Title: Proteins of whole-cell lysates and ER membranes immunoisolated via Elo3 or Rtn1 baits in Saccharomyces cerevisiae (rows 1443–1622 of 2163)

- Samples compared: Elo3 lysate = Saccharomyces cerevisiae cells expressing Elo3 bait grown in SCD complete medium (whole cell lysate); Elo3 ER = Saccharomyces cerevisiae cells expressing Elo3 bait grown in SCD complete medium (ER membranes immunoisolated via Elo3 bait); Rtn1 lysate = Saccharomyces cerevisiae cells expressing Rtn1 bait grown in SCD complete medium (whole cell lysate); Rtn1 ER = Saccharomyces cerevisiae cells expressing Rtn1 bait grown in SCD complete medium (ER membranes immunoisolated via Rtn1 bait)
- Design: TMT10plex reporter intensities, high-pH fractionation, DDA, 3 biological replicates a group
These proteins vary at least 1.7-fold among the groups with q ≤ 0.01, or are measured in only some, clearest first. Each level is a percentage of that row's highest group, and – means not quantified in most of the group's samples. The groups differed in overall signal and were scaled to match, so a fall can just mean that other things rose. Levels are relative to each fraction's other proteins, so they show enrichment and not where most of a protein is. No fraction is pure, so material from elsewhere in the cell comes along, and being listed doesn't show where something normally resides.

- EPL1 Enhancer of polycomb-like protein 1 — Elo3 lysate = 31, Elo3 ER = 81, Rtn1 lysate = 30, Rtn1 ER = 100
- SER33 D-3-phosphoglycerate dehydrogenase 2 — Elo3 lysate = 100, Elo3 ER = 39, Rtn1 lysate = 94, Rtn1 ER = 30
- PCS60 Oxalate--CoA ligase — Elo3 lysate = 96, Elo3 ER = 37, Rtn1 lysate = 100, Rtn1 ER = 44
- ECM29 Proteasome component ECM29 — Elo3 lysate = 39, Elo3 ER = 100, Rtn1 lysate = 38, Rtn1 ER = 100
- HRQ1 ATP-dependent helicase HRQ1 — Elo3 lysate = 38, Elo3 ER = 100, Rtn1 lysate = 42, Rtn1 ER = 82
- IRA2 Inhibitory regulator protein IRA2 — Elo3 lysate = 38, Elo3 ER = 100, Rtn1 lysate = 38, Rtn1 ER = 99
- SSC1 Import motor subunit, mitochondrial — Elo3 lysate = 100, Elo3 ER = 33, Rtn1 lysate = 98, Rtn1 ER = 28
- SEC8 Exocyst complex component SEC8 — Elo3 lysate = 36, Elo3 ER = 91, Rtn1 lysate = 37, Rtn1 ER = 100
- TKL1 Transketolase 1 — Elo3 lysate = 100, Elo3 ER = 26, Rtn1 lysate = 95, Rtn1 ER = 32
- FIP1 Pre-mRNA polyadenylation factor FIP1 — Elo3 lysate = 100, Elo3 ER = 43, Rtn1 lysate = 97, Rtn1 ER = 28
- STT4 Phosphatidylinositol 4-kinase STT4 — Elo3 lysate = 37, Elo3 ER = 100, Rtn1 lysate = 38, Rtn1 ER = 96
- HSL1 Probable serine/threonine-protein kinase HSL1 — Elo3 lysate = 30, Elo3 ER = 88, Rtn1 lysate = 31, Rtn1 ER = 100
- APN1 Apurinic-apyrimidinic endonuclease 1 — Elo3 lysate = 98, Elo3 ER = 42, Rtn1 lysate = 100, Rtn1 ER = 33
- GCN1 eIF-2-alpha kinase activator GCN1 — Elo3 lysate = 36, Elo3 ER = 100, Rtn1 lysate = 36, Rtn1 ER = 98
- PRS4 Ribose-phosphate pyrophosphokinase 4 — Elo3 lysate = 91, Elo3 ER = 26, Rtn1 lysate = 100, Rtn1 ER = 29
- DED1 ATP-dependent RNA helicase DED1 — Elo3 lysate = 100, Elo3 ER = 37, Rtn1 lysate = 99, Rtn1 ER = 40
- NSA1 Ribosome biogenesis protein NSA1 — Elo3 lysate = 93, Elo3 ER = 24, Rtn1 lysate = 100, Rtn1 ER = 49
- OSH2 Oxysterol-binding protein homolog 2 — Elo3 lysate = 40, Elo3 ER = 100, Rtn1 lysate = 40, Rtn1 ER = 94
- PKC1 Protein kinase C-like 1 — Elo3 lysate = 38, Elo3 ER = 100, Rtn1 lysate = 40, Rtn1 ER = 98
- SWC5 SWR1-complex protein 5 — Elo3 lysate = 99, Elo3 ER = 35, Rtn1 lysate = 100, Rtn1 ER = 32
- TFB3 RNA polymerase II transcription factor B subunit 3 — Elo3 lysate = 100, Elo3 ER = 41, Rtn1 lysate = 99, Rtn1 ER = 38
- VMS1 tRNA endonuclease VMS1 — Elo3 lysate = 99, Elo3 ER = 29, Rtn1 lysate = 100, Rtn1 ER = 30
- RSM19 Small ribosomal subunit protein uS19m — Elo3 lysate = 100, Elo3 ER = 84, Rtn1 lysate = 98, Rtn1 ER = 16
- SIT4 Serine/threonine-protein phosphatase PP1-1 — Elo3 lysate = 97, Elo3 ER = 36, Rtn1 lysate = 100, Rtn1 ER = 35
- TGL5 Triacylglycerol lipase 5 — Elo3 lysate = 36, Elo3 ER = 93, Rtn1 lysate = 38, Rtn1 ER = 100
- RKM1 Ribosomal lysine N-methyltransferase 1 — Elo3 lysate = 100, Elo3 ER = 33, Rtn1 lysate = 99, Rtn1 ER = 38
- NPL6 Chromatin structure-remodeling complex subunit RSC7 — Elo3 lysate = 100, Elo3 ER = 40, Rtn1 lysate = 97, Rtn1 ER = 36
- MDJ2 Mitochondrial DnaJ homolog 2 — Elo3 lysate = 34, Elo3 ER = 100, Rtn1 lysate = 36, Rtn1 ER = 96
- KAE1 tRNA N6-adenosine threonylcarbamoyltransferase — Elo3 lysate = 100, Elo3 ER = 32, Rtn1 lysate = 98, Rtn1 ER = 43
- POL31 DNA polymerase delta small subunit — Elo3 lysate = 96, Elo3 ER = 36, Rtn1 lysate = 100, Rtn1 ER = 41
- COQ6 Ubiquinone biosynthesis monooxygenase COQ6, mitochondrial — Elo3 lysate = 100, Elo3 ER = 41, Rtn1 lysate = 97, Rtn1 ER = 37
- CPS1 Carboxypeptidase S — Elo3 lysate = 37, Elo3 ER = 100, Rtn1 lysate = 35, Rtn1 ER = 88
- MYO1 Myosin-1 — Elo3 lysate = 36, Elo3 ER = 87, Rtn1 lysate = 37, Rtn1 ER = 100
- DIA4 Serine--tRNA ligase, mitochondrial — Elo3 lysate = 100, Elo3 ER = 31, Rtn1 lysate = 93, Rtn1 ER = 35
- CAR1 Arginase — Elo3 lysate = 100, Elo3 ER = 26, Rtn1 lysate = 100, Rtn1 ER = 32
- ATG11 Autophagy-related protein 11 — Elo3 lysate = 38, Elo3 ER = 96, Rtn1 lysate = 40, Rtn1 ER = 100
- SRP40 Suppressor protein SRP40 — Elo3 lysate = 97, Elo3 ER = 40, Rtn1 lysate = 100, Rtn1 ER = 31
- FPR3 Peptidyl-prolyl cis-trans isomerase — Elo3 lysate = 100, Elo3 ER = 34, Rtn1 lysate = 99, Rtn1 ER = 40
- MFT1 THO complex subunit MFT1 — Elo3 lysate = 100, Elo3 ER = 31, Rtn1 lysate = 97, Rtn1 ER = 24
- YLR361C-A Uncharacterized protein YLR361C-A — Elo3 lysate = 98, Elo3 ER = 39, Rtn1 lysate = 100, Rtn1 ER = 32
- SEC5 Exocyst complex component SEC5 — Elo3 lysate = 34, Elo3 ER = 87, Rtn1 lysate = 36, Rtn1 ER = 100
- SNZ1 Pyridoxal 5'-phosphate synthase subunit SNZ1 — Elo3 lysate = 100, Elo3 ER = 26, Rtn1 lysate = 73, Rtn1 ER = 26
- PAM16 Mitochondrial import inner membrane translocase subunit TIM16 — Elo3 lysate = 33, Elo3 ER = 100, Rtn1 lysate = 31, Rtn1 ER = 95
- STU1 Protein STU1 — Elo3 lysate = 42, Elo3 ER = 99, Rtn1 lysate = 40, Rtn1 ER = 100
- UME1 Transcriptional regulatory protein UME1 — Elo3 lysate = 100, Elo3 ER = 19, Rtn1 lysate = 97, Rtn1 ER = 27
- ABP1 Actin-binding protein — Elo3 lysate = 100, Elo3 ER = 37, Rtn1 lysate = 98, Rtn1 ER = 41
- MDN1 Midasin — Elo3 lysate = 35, Elo3 ER = 97, Rtn1 lysate = 36, Rtn1 ER = 100
- SWH1 Oxysterol-binding protein homolog 1 — Elo3 lysate = 42, Elo3 ER = 100, Rtn1 lysate = 44, Rtn1 ER = 94
- SEG1 Eisosome protein SEG1 — Elo3 lysate = 97, Elo3 ER = 38, Rtn1 lysate = 100, Rtn1 ER = 35
- IRC24 Benzil reductase ((S)-benzoin forming) IRC24 — Elo3 lysate = 100, Elo3 ER = 32, Rtn1 lysate = 95, Rtn1 ER = 37
- PRE5 Proteasome subunit alpha type-6 — Elo3 lysate = 100, Elo3 ER = 38, Rtn1 lysate = 96, Rtn1 ER = 39
- VPS8 Vacuolar protein sorting-associated protein 8 — Elo3 lysate = 33, Elo3 ER = 100, Rtn1 lysate = 35, Rtn1 ER = 89
- DAD3 DASH complex subunit DAD3 — Elo3 lysate = 100, Elo3 ER = 25, Rtn1 lysate = 100, Rtn1 ER = 21
- BNI1 Protein BNI1 — Elo3 lysate = 39, Elo3 ER = 96, Rtn1 lysate = 41, Rtn1 ER = 100
- PSP2 Protein PSP2 — Elo3 lysate = 96, Elo3 ER = 37, Rtn1 lysate = 100, Rtn1 ER = 43
- THI80 Thiamine pyrophosphokinase — Elo3 lysate = 90, Elo3 ER = 24, Rtn1 lysate = 100, Rtn1 ER = 34
- SIW14 Inositol diphosphatase SIW14 — Elo3 lysate = 100, Elo3 ER = 32, Rtn1 lysate = 94, Rtn1 ER = 26
- DUS3 tRNA-dihydrouridine(47) synthase [NAD(P)(+)] — Elo3 lysate = 92, Elo3 ER = 33, Rtn1 lysate = 100, Rtn1 ER = 32
- PPN1 Endopolyphosphatase — Elo3 lysate = 33, Elo3 ER = 100, Rtn1 lysate = 34, Rtn1 ER = 89
- RCL1 rRNA processing protein RCL1 — Elo3 lysate = 93, Elo3 ER = 38, Rtn1 lysate = 100, Rtn1 ER = 43
- SRP14 Signal recognition particle subunit SRP14 — Elo3 lysate = 100, Elo3 ER = 36, Rtn1 lysate = 100, Rtn1 ER = 41
- ACS2 Acetyl-coenzyme A synthetase 2 — Elo3 lysate = 100, Elo3 ER = 37, Rtn1 lysate = 96, Rtn1 ER = 44
- CTK1 CTD kinase subunit alpha — Elo3 lysate = 94, Elo3 ER = 40, Rtn1 lysate = 100, Rtn1 ER = 35
- MEH1 Protein MEH1 — Elo3 lysate = 45, Elo3 ER = 100, Rtn1 lysate = 38, Rtn1 ER = 96
- PET10 Protein PET10 — Elo3 lysate = 39, Elo3 ER = 94, Rtn1 lysate = 36, Rtn1 ER = 100
- SBA1 Co-chaperone protein SBA1 — Elo3 lysate = 100, Elo3 ER = 30, Rtn1 lysate = 84, Rtn1 ER = 30
- CPA2 Carbamoyl phosphate synthase arginine-specific large chain — Elo3 lysate = 100, Elo3 ER = 33, Rtn1 lysate = 91, Rtn1 ER = 37
- MFG1 Morphogenetic regulator of filamentous growth protein 1 — Elo3 lysate = 37, Elo3 ER = 100, Rtn1 lysate = 38, Rtn1 ER = 95
- ADE2 Phosphoribosylaminoimidazole carboxylase — Elo3 lysate = 100, Elo3 ER = 40, Rtn1 lysate = 99, Rtn1 ER = 44
- TOP1 DNA topoisomerase 1 — Elo3 lysate = 98, Elo3 ER = 38, Rtn1 lysate = 100, Rtn1 ER = 40
- VPS27 Vacuolar protein sorting-associated protein 27 — Elo3 lysate = 92, Elo3 ER = 42, Rtn1 lysate = 100, Rtn1 ER = 43
- VMA8 V-type proton ATPase subunit D — Elo3 lysate = 41, Elo3 ER = 100, Rtn1 lysate = 35, Rtn1 ER = 88
- CBC2 Nuclear cap-binding protein subunit 2 — Elo3 lysate = 100, Elo3 ER = 38, Rtn1 lysate = 95, Rtn1 ER = 37
- MSN4 Zinc finger protein MSN4 — Elo3 lysate = 97, Elo3 ER = 41, Rtn1 lysate = 100, Rtn1 ER = 40
- SOF1 Protein SOF1 — Elo3 lysate = 96, Elo3 ER = 32, Rtn1 lysate = 100, Rtn1 ER = 38
- CBP3 Protein CBP3, mitochondrial — Elo3 lysate = 40, Elo3 ER = 100, Rtn1 lysate = 38, Rtn1 ER = 89
- PPM2 tRNA wybutosine-synthesizing protein 4 — Elo3 lysate = 97, Elo3 ER = 40, Rtn1 lysate = 100, Rtn1 ER = 44
- DUS4 tRNA-dihydrouridine(20a/20b) synthase [NAD(P)+] — Elo3 lysate = 95, Elo3 ER = 25, Rtn1 lysate = 100, Rtn1 ER = 42
- TRM44 tRNA (uracil-O(2)-)-methyltransferase — Elo3 lysate = 98, Elo3 ER = 33, Rtn1 lysate = 100, Rtn1 ER = 37
- PAR32 Protein PAR32 — Elo3 lysate = 99, Elo3 ER = 44, Rtn1 lysate = 100, Rtn1 ER = 35
- RRP45 Exosome complex component RRP45 — Elo3 lysate = 98, Elo3 ER = 43, Rtn1 lysate = 100, Rtn1 ER = 36
- PRS3 Ribose-phosphate pyrophosphokinase 3 — Elo3 lysate = 100, Elo3 ER = 38, Rtn1 lysate = 95, Rtn1 ER = 39
- SEN34 tRNA-splicing endonuclease subunit SEN34 — Elo3 lysate = 32, Elo3 ER = 95, Rtn1 lysate = 35, Rtn1 ER = 100
- RSC4 Chromatin structure-remodeling complex subunit RSC4 — Elo3 lysate = 100, Elo3 ER = 42, Rtn1 lysate = 100, Rtn1 ER = 40
- AIM36 Altered inheritance of mitochondria protein 36, mitochondrial — Elo3 lysate = 32, Elo3 ER = 100, Rtn1 lysate = 33, Rtn1 ER = 97
- URA6 Uridylate kinase — Elo3 lysate = 100, Elo3 ER = 31, Rtn1 lysate = 91, Rtn1 ER = 39
- YBR197C Uncharacterized protein YBR197C — Elo3 lysate = 37, Elo3 ER = 100, Rtn1 lysate = 34, Rtn1 ER = 95
- BFR2 Protein BFR2 — Elo3 lysate = 100, Elo3 ER = 45, Rtn1 lysate = 96, Rtn1 ER = 41
- SYF2 Pre-mRNA-splicing factor SYF2 — Elo3 lysate = 100, Elo3 ER = 50, Rtn1 lysate = 91, Rtn1 ER = 37
- CDC37 Hsp90 co-chaperone Cdc37 — Elo3 lysate = 100, Elo3 ER = 28, Rtn1 lysate = 85, Rtn1 ER = 28
- PTC3 Protein phosphatase 2C homolog 3 — Elo3 lysate = 100, Elo3 ER = 36, Rtn1 lysate = 90, Rtn1 ER = 38
- SRP101 Signal recognition particle receptor subunit alpha homolog — Elo3 lysate = 41, Elo3 ER = 100, Rtn1 lysate = 43, Rtn1 ER = 81
- YJL055W LOG family protein YJL055W — Elo3 lysate = 100, Elo3 ER = 37, Rtn1 lysate = 84, Rtn1 ER = 33
- YGR017W Uncharacterized protein YGR017W — Elo3 lysate = 100, Elo3 ER = 33, Rtn1 lysate = 100, Rtn1 ER = 30
- GPP2 Glycerol-1-phosphate phosphohydrolase 2 — Elo3 lysate = 100, Elo3 ER = 27, Rtn1 lysate = 98, Rtn1 ER = 38
- ATP5 ATP synthase subunit 5, mitochondrial — Elo3 lysate = 100, Elo3 ER = 48, Rtn1 lysate = 87, Rtn1 ER = 33
- RIB4 6,7-dimethyl-8-ribityllumazine synthase — Elo3 lysate = 100, Elo3 ER = 35, Rtn1 lysate = 75, Rtn1 ER = 32
- MRPL35 Large ribosomal subunit protein mL38 — Elo3 lysate = 100, Elo3 ER = 38, Rtn1 lysate = 97, Rtn1 ER = 39
- RSC6 Chromatin structure-remodeling complex protein RSC6 — Elo3 lysate = 100, Elo3 ER = 36, Rtn1 lysate = 94, Rtn1 ER = 31
- LEU1 3-isopropylmalate dehydratase — Elo3 lysate = 100, Elo3 ER = 29, Rtn1 lysate = 82, Rtn1 ER = 33
- RRP36 rRNA biogenesis protein RRP36 — Elo3 lysate = 97, Elo3 ER = 36, Rtn1 lysate = 100, Rtn1 ER = 36
- VPS52 Vacuolar protein sorting-associated protein 52 — Elo3 lysate = 41, Elo3 ER = 100, Rtn1 lysate = 42, Rtn1 ER = 91
- NUM1 Nuclear migration protein NUM1 — Elo3 lysate = 31, Elo3 ER = 98, Rtn1 lysate = 31, Rtn1 ER = 100
- YJL218W Putative acetyltransferase YJL218W — Elo3 lysate = 100, Elo3 ER = 43, Rtn1 lysate = 85, Rtn1 ER = 31
- NAR1 Cytosolic Fe-S cluster assembly factor NAR1 — Elo3 lysate = 92, Elo3 ER = 31, Rtn1 lysate = 100, Rtn1 ER = 40
- RPL16B Large ribosomal subunit protein uL13B — Elo3 lysate = 31, Elo3 ER = 74, Rtn1 lysate = 29, Rtn1 ER = 100
- LEA1 U2 small nuclear ribonucleoprotein A' — Elo3 lysate = 94, Elo3 ER = 38, Rtn1 lysate = 100, Rtn1 ER = 37
- RPA190 DNA-directed RNA polymerase I subunit RPA190 — Elo3 lysate = 96, Elo3 ER = 37, Rtn1 lysate = 100, Rtn1 ER = 40
- RRF1 Ribosome-recycling factor, mitochondrial — Elo3 lysate = 100, Elo3 ER = 40, Rtn1 lysate = 99, Rtn1 ER = 38
- SOG2 Leucine-rich repeat-containing protein SOG2 — Elo3 lysate = 43, Elo3 ER = 94, Rtn1 lysate = 43, Rtn1 ER = 100
- AIM45 Probable electron transfer flavoprotein subunit alpha, mitochondrial — Elo3 lysate = 100, Elo3 ER = 45, Rtn1 lysate = 99, Rtn1 ER = 46
- IES6 Chromatin-remodeling complex subunit IES6 — Elo3 lysate = 97, Elo3 ER = 38, Rtn1 lysate = 100, Rtn1 ER = 37
- ENP2 Ribosome biogenesis protein ENP2 — Elo3 lysate = 90, Elo3 ER = 42, Rtn1 lysate = 100, Rtn1 ER = 38
- ENT1 Epsin-1 — Elo3 lysate = 100, Elo3 ER = 39, Rtn1 lysate = 94, Rtn1 ER = 46
- GEA2 ARF guanine-nucleotide exchange factor 2 — Elo3 lysate = 41, Elo3 ER = 94, Rtn1 lysate = 41, Rtn1 ER = 100
- CAP1 F-actin-capping protein subunit alpha — Elo3 lysate = 100, Elo3 ER = 35, Rtn1 lysate = 97, Rtn1 ER = 28
- CDC33 Eukaryotic translation initiation factor 4E — Elo3 lysate = 100, Elo3 ER = 31, Rtn1 lysate = 87, Rtn1 ER = 32
- CYR1 Adenylate cyclase — Elo3 lysate = 43, Elo3 ER = 100, Rtn1 lysate = 45, Rtn1 ER = 94
- NOP8 60S ribosome subunit biogenesis protein NOP8 — Elo3 lysate = 39, Elo3 ER = 94, Rtn1 lysate = 43, Rtn1 ER = 100
- MRPL13 Large ribosomal subunit protein mL50 — Elo3 lysate = 100, Elo3 ER = 54, Rtn1 lysate = 75, Rtn1 ER = 35
- MRD1 Multiple RNA-binding domain-containing protein 1 — Elo3 lysate = 94, Elo3 ER = 42, Rtn1 lysate = 100, Rtn1 ER = 44
- YPT52 GTP-binding protein YPT52 — Elo3 lysate = 27, Elo3 ER = 100, Rtn1 lysate = 27, Rtn1 ER = 88
- GPD1 Glycerol-3-phosphate dehydrogenase [NAD(+)] 1 — Elo3 lysate = 100, Elo3 ER = 33, Rtn1 lysate = 89, Rtn1 ER = 38
- ALD3 Aldehyde dehydrogenase [NAD(P)+] 2 — Elo3 lysate = 100, Elo3 ER = 32, Rtn1 lysate = 89, Rtn1 ER = 29
- GSY2 Glycogen [starch] synthase isoform 2 — Elo3 lysate = 100, Elo3 ER = 36, Rtn1 lysate = 85, Rtn1 ER = 41
- ARP5 Actin-related protein 5 — Elo3 lysate = 98, Elo3 ER = 39, Rtn1 lysate = 100, Rtn1 ER = 41
- MET1 Uroporphyrinogen-III C-methyltransferase — Elo3 lysate = 100, Elo3 ER = 36, Rtn1 lysate = 95, Rtn1 ER = 43
- RGD3 Rho-GTPase-activating protein RGD3 — Elo3 lysate = 41, Elo3 ER = 96, Rtn1 lysate = 41, Rtn1 ER = 100
- KAR2 Endoplasmic reticulum chaperone BiP — Elo3 lysate = 33, Elo3 ER = 100, Rtn1 lysate = 31, Rtn1 ER = 96
- UTP11 U3 small nucleolar RNA-associated protein 11 — Elo3 lysate = 94, Elo3 ER = 47, Rtn1 lysate = 100, Rtn1 ER = 32
- ARG5,6 Protein ARG5,6, mitochondrial — Elo3 lysate = 100, Elo3 ER = 44, Rtn1 lysate = 90, Rtn1 ER = 47
- TTI1 TEL2-interacting protein 1 — Elo3 lysate = 39, Elo3 ER = 98, Rtn1 lysate = 39, Rtn1 ER = 100
- SCH9 Serine/threonine-protein kinase SCH9 — Elo3 lysate = 45, Elo3 ER = 95, Rtn1 lysate = 44, Rtn1 ER = 100
- NAN1 NET1-associated nuclear protein 1 — Elo3 lysate = 93, Elo3 ER = 39, Rtn1 lysate = 100, Rtn1 ER = 36
- SMC2 Structural maintenance of chromosomes protein 2 — Elo3 lysate = 45, Elo3 ER = 100, Rtn1 lysate = 45, Rtn1 ER = 99
- BEM3 GTPase-activating protein BEM3 — Elo3 lysate = 42, Elo3 ER = 100, Rtn1 lysate = 43, Rtn1 ER = 96
- HAS1 ATP-dependent RNA helicase HAS1 — Elo3 lysate = 97, Elo3 ER = 44, Rtn1 lysate = 100, Rtn1 ER = 46
- VPS53 Vacuolar protein sorting-associated protein 53 — Elo3 lysate = 41, Elo3 ER = 100, Rtn1 lysate = 43, Rtn1 ER = 95
- STE18 Guanine nucleotide-binding protein subunit gamma — Elo3 lysate = 32, Elo3 ER = 100, Rtn1 lysate = 32, Rtn1 ER = 84
- AMD1 AMP deaminase — Elo3 lysate = 100, Elo3 ER = 41, Rtn1 lysate = 99, Rtn1 ER = 45
- ARB1 ABC transporter ATP-binding protein ARB1 — Elo3 lysate = 99, Elo3 ER = 45, Rtn1 lysate = 100, Rtn1 ER = 44
- TRP2 Anthranilate synthase component 1 — Elo3 lysate = 100, Elo3 ER = 38, Rtn1 lysate = 98, Rtn1 ER = 42
- YPR127W Putative pyridoxal reductase — Elo3 lysate = 100, Elo3 ER = 27, Rtn1 lysate = 92, Rtn1 ER = 34
- RFA1 Replication factor A protein 1 — Elo3 lysate = 100, Elo3 ER = 34, Rtn1 lysate = 100, Rtn1 ER = 36
- YLR225C Uncharacterized SVF1-like protein YLR225C — Elo3 lysate = 96, Elo3 ER = 40, Rtn1 lysate = 100, Rtn1 ER = 51
- MPT5 Suppressor protein MPT5 — Elo3 lysate = 42, Elo3 ER = 100, Rtn1 lysate = 44, Rtn1 ER = 99
- RNA1 Ran GTPase-activating protein 1 — Elo3 lysate = 100, Elo3 ER = 31, Rtn1 lysate = 96, Rtn1 ER = 30
- DOS2 Protein DOS2 — Elo3 lysate = 100, Elo3 ER = 34, Rtn1 lysate = 94, Rtn1 ER = 36
- PAM18 Mitochondrial import inner membrane translocase subunit TIM14 — Elo3 lysate = 30, Elo3 ER = 100, Rtn1 lysate = 31, Rtn1 ER = 69
- TES1 Peroxisomal acyl-coenzyme A thioester hydrolase 1 — Elo3 lysate = 97, Elo3 ER = 38, Rtn1 lysate = 100, Rtn1 ER = 46
- PRE4 Proteasome subunit beta type-7 — Elo3 lysate = 100, Elo3 ER = 39, Rtn1 lysate = 100, Rtn1 ER = 37
- PDB1 Pyruvate dehydrogenase E1 component subunit beta, mitochondrial — Elo3 lysate = 100, Elo3 ER = 34, Rtn1 lysate = 90, Rtn1 ER = 37
- TKL2 Transketolase 2 — Elo3 lysate = 100, Elo3 ER = 32, Rtn1 lysate = 83, Rtn1 ER = 29
- YMR124W Uncharacterized protein YMR124W — Elo3 lysate = 98, Elo3 ER = 51, Rtn1 lysate = 100, Rtn1 ER = 42
- DAM1 DASH complex subunit DAM1 — Elo3 lysate = 92, Elo3 ER = 36, Rtn1 lysate = 100, Rtn1 ER = 32
- SEC17 Alpha-soluble NSF attachment protein — Elo3 lysate = 100, Elo3 ER = 43, Rtn1 lysate = 90, Rtn1 ER = 38
- HHT1 Histone H3 — Elo3 lysate = 37, Elo3 ER = 100, Rtn1 lysate = 37, Rtn1 ER = 93
- OSH3 Oxysterol-binding protein homolog 3 — Elo3 lysate = 42, Elo3 ER = 100, Rtn1 lysate = 44, Rtn1 ER = 97
- RPS20 Small ribosomal subunit protein uS10 — Elo3 lysate = 100, Elo3 ER = 22, Rtn1 lysate = 98, Rtn1 ER = 35
- ATG26 Sterol 3-beta-glucosyltransferase — Elo3 lysate = 44, Elo3 ER = 100, Rtn1 lysate = 45, Rtn1 ER = 89
- NDE2 External NADH-ubiquinone oxidoreductase 2, mitochondrial — Elo3 lysate = 35, Elo3 ER = 91, Rtn1 lysate = 33, Rtn1 ER = 100
- RSM18 Small ribosomal subunit protein bS18m — Elo3 lysate = 100, Elo3 ER = 44, Rtn1 lysate = 92, Rtn1 ER = 40
- PDX3 Pyridoxamine 5'-phosphate oxidase — Elo3 lysate = 100, Elo3 ER = 37, Rtn1 lysate = 95, Rtn1 ER = 33
- RPL23A Large ribosomal subunit protein uL14A — Elo3 lysate = 37, Elo3 ER = 95, Rtn1 lysate = 38, Rtn1 ER = 100
- PDR16 Phosphatidylinositol transfer protein PDR16 — Elo3 lysate = 99, Elo3 ER = 42, Rtn1 lysate = 100, Rtn1 ER = 41
- GEA1 ARF guanine-nucleotide exchange factor 1 — Elo3 lysate = 42, Elo3 ER = 100, Rtn1 lysate = 43, Rtn1 ER = 95
- DDP1 Diphosphoinositol polyphosphate phosphohydrolase DDP1 — Elo3 lysate = 98, Elo3 ER = 38, Rtn1 lysate = 100, Rtn1 ER = 44
- RIO2 Serine/threonine-protein kinase RIO2 — Elo3 lysate = 100, Elo3 ER = 35, Rtn1 lysate = 99, Rtn1 ER = 34
- SFH1 Chromatin structure-remodeling complex subunit SFH1 — Elo3 lysate = 100, Elo3 ER = 44, Rtn1 lysate = 96, Rtn1 ER = 41
- ARG7 Arginine biosynthesis bifunctional protein ArgJ, mitochondrial — Elo3 lysate = 100, Elo3 ER = 34, Rtn1 lysate = 97, Rtn1 ER = 42
- SAM35 Sorting assembly machinery 35 kDa subunit — Elo3 lysate = 33, Elo3 ER = 97, Rtn1 lysate = 34, Rtn1 ER = 100
- RPF1 Ribosome production factor 1 — Elo3 lysate = 100, Elo3 ER = 37, Rtn1 lysate = 100, Rtn1 ER = 43
- HEM3 Porphobilinogen deaminase — Elo3 lysate = 100, Elo3 ER = 42, Rtn1 lysate = 98, Rtn1 ER = 40
- SGM1 Protein SGM1 — Elo3 lysate = 100, Elo3 ER = 40, Rtn1 lysate = 100, Rtn1 ER = 41
- TFC1 Transcription factor tau 95 kDa subunit — Elo3 lysate = 38, Elo3 ER = 78, Rtn1 lysate = 41, Rtn1 ER = 100
- LYS4 Homoaconitase, mitochondrial — Elo3 lysate = 97, Elo3 ER = 39, Rtn1 lysate = 100, Rtn1 ER = 36
- APE3 Aminopeptidase Y — Elo3 lysate = 100, Elo3 ER = 32, Rtn1 lysate = 96, Rtn1 ER = 32
- SNU71 U1 small nuclear ribonucleoprotein component SNU71 — Elo3 lysate = 100, Elo3 ER = 41, Rtn1 lysate = 97, Rtn1 ER = 43
- YJU3 Monoglyceride lipase — Elo3 lysate = 37, Elo3 ER = 100, Rtn1 lysate = 37, Rtn1 ER = 86
- YNL035C Uncharacterized WD repeat-containing protein YNL035C — Elo3 lysate = 100, Elo3 ER = 41, Rtn1 lysate = 91, Rtn1 ER = 40